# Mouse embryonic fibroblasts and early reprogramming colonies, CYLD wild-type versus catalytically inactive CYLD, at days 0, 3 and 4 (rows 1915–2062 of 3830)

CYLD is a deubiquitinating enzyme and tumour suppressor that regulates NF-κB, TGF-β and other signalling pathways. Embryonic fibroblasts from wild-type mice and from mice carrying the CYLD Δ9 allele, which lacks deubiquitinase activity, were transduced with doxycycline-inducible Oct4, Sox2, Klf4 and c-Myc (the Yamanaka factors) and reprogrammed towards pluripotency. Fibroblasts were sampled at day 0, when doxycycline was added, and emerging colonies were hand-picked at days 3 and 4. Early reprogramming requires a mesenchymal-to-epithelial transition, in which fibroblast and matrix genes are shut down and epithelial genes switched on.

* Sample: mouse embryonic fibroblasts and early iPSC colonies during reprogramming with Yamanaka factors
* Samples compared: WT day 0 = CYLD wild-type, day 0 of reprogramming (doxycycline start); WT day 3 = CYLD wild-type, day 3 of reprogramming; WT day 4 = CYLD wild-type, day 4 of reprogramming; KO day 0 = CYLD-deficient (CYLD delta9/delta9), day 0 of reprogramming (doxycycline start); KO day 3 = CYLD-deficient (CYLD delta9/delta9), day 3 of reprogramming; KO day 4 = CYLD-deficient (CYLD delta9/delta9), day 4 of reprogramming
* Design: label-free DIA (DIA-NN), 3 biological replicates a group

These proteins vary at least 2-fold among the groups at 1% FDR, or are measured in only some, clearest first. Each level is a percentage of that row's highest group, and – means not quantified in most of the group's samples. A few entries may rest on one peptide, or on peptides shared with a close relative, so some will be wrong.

| Gene | WT day 0 | WT day 3 | WT day 4 | KO day 0 | KO day 3 | KO day 4 |
| --- | --- | --- | --- | --- | --- | --- |
| Ube2z | 77 | 100 | 97 | 43 | 47 | 43 |
| Cadm3 | – | 45 | 43 | – | 100 | 67 |
| Atp5pd | 43 | 42 | 43 | 80 | 100 | 84 |
| Ndufa13 | 56 | 36 | 29 | 100 | 73 | 58 |
| Lrrc42 | 59 | 96 | 100 | – | 38 | 50 |
| Ssr3 | 78 | 35 | 47 | 100 | 66 | 59 |
| Cyp4f14 | 30 | 33 | 35 | 100 | 72 | 59 |
| Parp9 | – | 14 | – | 45 | 100 | 31 |
| Npc2 | 38 | 51 | 53 | 100 | 84 | 82 |
| Lsm14a | 100 | 89 | 96 | 65 | 47 | 50 |
| Xpot | 34 | 100 | 98 | 36 | 64 | 66 |
| Mid1ip1 | 82 | 85 | 100 | 27 | 52 | 48 |
| Limd1 | 57 | 100 | 83 | 51 | 37 | 38 |
| Ubiad1 | 29 | 91 | 68 | 72 | 59 | 100 |
| Slc25a22/Slc25a18 | 46 | 60 | 74 | 39 | 100 | 81 |
| Lamc1 | 41 | 52 | 43 | 53 | 92 | 100 |
| Mrpl55 | 41 | 57 | 71 | 58 | 83 | 100 |
| Mical1 | 100 | 80 | 91 | 57 | 48 | 42 |
| Zswim8 | 100 | 77 | 87 | 70 | 53 | 43 |
| Zmynd8 | 66 | 51 | 46 | 100 | 85 | 93 |
| Qsox1 | 33 | 27 | 29 | 100 | 71 | 35 |
| Pomgnt2 | – | 46 | 48 | 29 | 100 | 89 |
| Wdr43 | 46 | 60 | 55 | 48 | 86 | 100 |
| Wrnip1 | 46 | 77 | 66 | 45 | 81 | 100 |
| Ptpn11 | 67 | 93 | 100 | 39 | 54 | 42 |
| Racgap1 | 81 | 61 | 37 | 82 | 75 | 100 |
| Hspe1 | 36 | 48 | 41 | 57 | 100 | 91 |
| Tpt1 | 50 | 100 | 92 | 27 | 36 | 41 |
| Urb1 | 44 | 56 | 49 | 57 | 84 | 100 |
| Mapre2 | 43 | 100 | 85 | 36 | 61 | 73 |
| Ppp1r2 | 100 | 46 | 33 | 37 | 32 | 26 |
| Tmed10 | 50 | 42 | 45 | 100 | 86 | 81 |
| Dxo | – | 100 | 72 | – | 24 | 42 |
| Ube3c | 66 | 100 | 95 | 31 | 86 | 81 |
| Asph | 45 | 40 | 39 | 100 | 86 | 72 |
| Spart | 95 | 100 | 91 | 59 | 46 | 43 |
| Pxdn | 70 | 34 | 34 | 100 | 79 | 65 |
| Psma1 | 61 | 95 | 100 | 49 | 53 | 44 |
| Gsk3b | 100 | 81 | 96 | 45 | 43 | 43 |
| Mrc2 | 62 | 26 | 43 | 100 | 78 | 49 |
| Canx | 63 | 40 | 50 | 100 | 91 | 90 |
| Fitm2 | 45 | 44 | 45 | 100 | 78 | 90 |
| Zdhhc23 | 100 | 66 | 91 | – | 37 | 47 |
| Cltb | 23 | 66 | 72 | 42 | 100 | 85 |
| Cggbp1 | 100 | 64 | 67 | 40 | 36 | 39 |
| Ctsb | 53 | 32 | 42 | 100 | 63 | 50 |
| Ndufb8 | 32 | 28 | – | 97 | 100 | 59 |
| Armt1 | 48 | 100 | 90 | 58 | 27 | 37 |
| Drg1/Drg2 | 40 | 79 | 100 | 36 | 67 | 57 |
| Ecsit | 46 | 55 | 55 | 53 | 100 | 100 |
| Ociad1 | 80 | 36 | 43 | 100 | 66 | 63 |
| Slc7a6os | 38 | 100 | 94 | 29 | 44 | 51 |
| Psmb3 | 81 | 68 | 100 | 49 | 46 | 38 |
| Tm9sf3 | 72 | 40 | 46 | 100 | 74 | 71 |
| Mrpl50 | 32 | 46 | 32 | 39 | 100 | 88 |
| Mrtfb | 86 | 100 | 99 | 32 | 39 | 33 |
| L2hgdh | 36 | 45 | 51 | 61 | 90 | 100 |
| Ube2n | 37 | 100 | 83 | 22 | 37 | 29 |
| Uqcrc1 | 45 | 50 | 50 | 67 | 95 | 100 |
| Cgn | – | 32 | 100 | – | 23 | 33 |
| Pdss1 | 39 | 74 | 64 | 38 | 86 | 100 |
| Itga9 | 37 | 61 | 40 | 38 | 93 | 100 |
| Cand1 | 63 | 98 | 100 | 45 | 52 | 44 |
| Tbc1d22b | – | 79 | 100 | – | 22 | 21 |
| Vdac3 | 82 | 38 | 46 | 100 | 66 | 61 |
| Etv3 | – | 85 | 71 | 28 | 54 | 100 |
| Fam234a | – | 76 | 63 | 30 | 79 | 100 |
| Abcf3 | 65 | 82 | 100 | 37 | 63 | 69 |
| Cnot8 | 42 | 100 | 79 | 46 | 34 | 29 |
| Pikfyve | 70 | 82 | 100 | 44 | 58 | 44 |
| Gnb1 | 53 | 37 | 41 | 100 | 64 | 59 |
| Utrn | 83 | 49 | 50 | 100 | 59 | 58 |
| Ccdc61 | 27 | 67 | 86 | 72 | 100 | 100 |
| Ddx24 | 40 | 52 | 45 | 55 | 80 | 100 |
| H1-1 | 48 | 66 | 32 | 38 | 77 | 100 |
| Rcc1 | 43 | 58 | 56 | 60 | 85 | 100 |
| Ifit1 | 71 | – | – | 100 | 85 | 27 |
| Aars1 | 69 | 98 | 100 | 33 | 51 | 45 |
| Slc29a1 | 38 | 68 | 65 | 63 | 93 | 100 |
| Mfap2 | 36 | – | – | 49 | 100 | 38 |
| Lsg1 | 44 | 66 | 65 | 69 | 96 | 100 |
| Tpcn1 | 39 | 70 | 74 | 35 | 93 | 100 |
| Kri1 | 39 | 66 | 68 | 48 | 85 | 100 |
| Rab31 | 65 | 40 | 52 | 100 | 65 | 61 |
| Dcun1d1 | 61 | 90 | 100 | 41 | 44 | 44 |
| Selenos | 100 | 37 | 45 | 86 | 38 | 38 |
| Ivd | 61 | 38 | 44 | 100 | 99 | 92 |
| Tor1b | 100 | 26 | 38 | 62 | 68 | 50 |
| B4galnt1 | – | 33 | 45 | 36 | 100 | 71 |
| Igbp1 | 51 | 100 | 79 | 22 | 40 | 42 |
| Rab18 | 74 | 41 | 43 | 100 | 74 | 63 |
| Rnf213 | 47 | 32 | 39 | 79 | 100 | 62 |
| Nup205 | 47 | 55 | 53 | 76 | 88 | 100 |
| Pacc1 | 46 | 41 | 44 | 69 | 92 | 100 |
| H4c1 | 47 | 47 | 39 | 73 | 67 | 100 |
| Pin1 | 91 | 91 | 100 | 43 | 49 | 48 |
| Tmem128 | 42 | 43 | 42 | 100 | 44 | 46 |
| Stard3 | 52 | 31 | 50 | 100 | 76 | 66 |
| Ndufs2 | 59 | 50 | 38 | 100 | 57 | 63 |
| Pawr | 47 | 74 | 100 | 46 | 32 | 33 |
| Hectd3 | 100 | 51 | 62 | 36 | 36 | 38 |
| Zfp384 | 42 | 50 | 46 | 72 | 84 | 100 |
| Sncg | 100 | 29 | 33 | 53 | – | 26 |
| Zcchc24 | 92 | 45 | 42 | 100 | 59 | 38 |
| Cldn4 | – | 16 | 100 | – | – | – |
| Ipo4 | 61 | 94 | 100 | 40 | 70 | 70 |
| Slc38a4 | 26 | 67 | 59 | 45 | 71 | 100 |
| Tpx2 | 97 | 63 | 38 | 100 | 65 | 89 |
| Aurkb | 64 | 52 | 31 | 58 | 62 | 100 |
| Pigb | 32 | 55 | 59 | 66 | 93 | 100 |
| Piezo1 | 73 | 41 | 49 | 100 | 72 | 72 |
| Npc1 | 50 | 28 | 30 | 100 | 52 | 44 |
| Yars2 | 43 | 60 | 64 | 46 | 88 | 100 |
| Dhtkd1/Ist1 | 99 | 82 | 100 | 47 | 36 | 25 |
| Ctsf | 100 | – | 25 | 43 | 39 | 35 |
| Jtb | 26 | 65 | 58 | 100 | 89 | 77 |
| Dusp19 | 100 | 81 | 59 | – | 32 | 48 |
| Ubxn4 | 96 | 34 | 37 | 100 | 49 | 49 |
| Tmem59 | 43 | 41 | 30 | 100 | 64 | 60 |
| Pvr | 100 | 34 | 56 | 91 | 61 | 66 |
| Sipa1l3 | 93 | 37 | 44 | 100 | 46 | 48 |
| Faf1 | 69 | 94 | 100 | 42 | 50 | 53 |
| Dhrs13 | 40 | 55 | 53 | 44 | 90 | 100 |
| Sap18 | 48 | 59 | 51 | 82 | 89 | 100 |
| Myh14 | 56 | 23 | 32 | 100 | 37 | 40 |
| Vta1 | 100 | 70 | 87 | 33 | 56 | 54 |
| Dynlrb1 | 91 | 100 | 98 | – | 30 | 23 |
| Ube2m | 67 | 90 | 100 | 39 | 53 | 45 |
| Smap | 70 | 69 | 100 | 70 | 32 | 33 |
| Tnks1bp1 | 82 | 86 | 100 | 65 | 52 | 49 |
| Tfb1m | – | 69 | 55 | 34 | 84 | 100 |
| Nanp | – | 100 | 76 | – | 26 | 27 |
| Runx1 | 49 | 59 | 42 | 46 | 90 | 100 |
| Sh3bgrl2 | 51 | 81 | 100 | 38 | 38 | 46 |
| Rrp1b | 45 | 62 | 55 | 49 | 72 | 100 |
| Aimp1 | 74 | 88 | 100 | 46 | 61 | 58 |
| Dnajc9 | 73 | 100 | 91 | 41 | 36 | 42 |
| B3galnt2 | 65 | 39 | 35 | 99 | 78 | 100 |
| Ptprf | 38 | 77 | 100 | 52 | 82 | 86 |
| Ada | 97 | 82 | 100 | 32 | 23 | – |
| Capg | 84 | 78 | 100 | 68 | 50 | 42 |
| Isoc2a | – | 31 | – | 40 | 100 | 66 |
| Brix1 | 45 | 57 | 55 | 48 | 90 | 100 |
| Eif5 | 79 | 96 | 100 | 57 | 52 | 47 |
| Fntb | – | 90 | 100 | – | 30 | 43 |
| Gstcd | 58 | 100 | 73 | – | 27 | 38 |
| Myo19 | 38 | 78 | 86 | 58 | 98 | 100 |
| Exosc7 | 38 | 81 | 67 | 58 | 100 | 96 |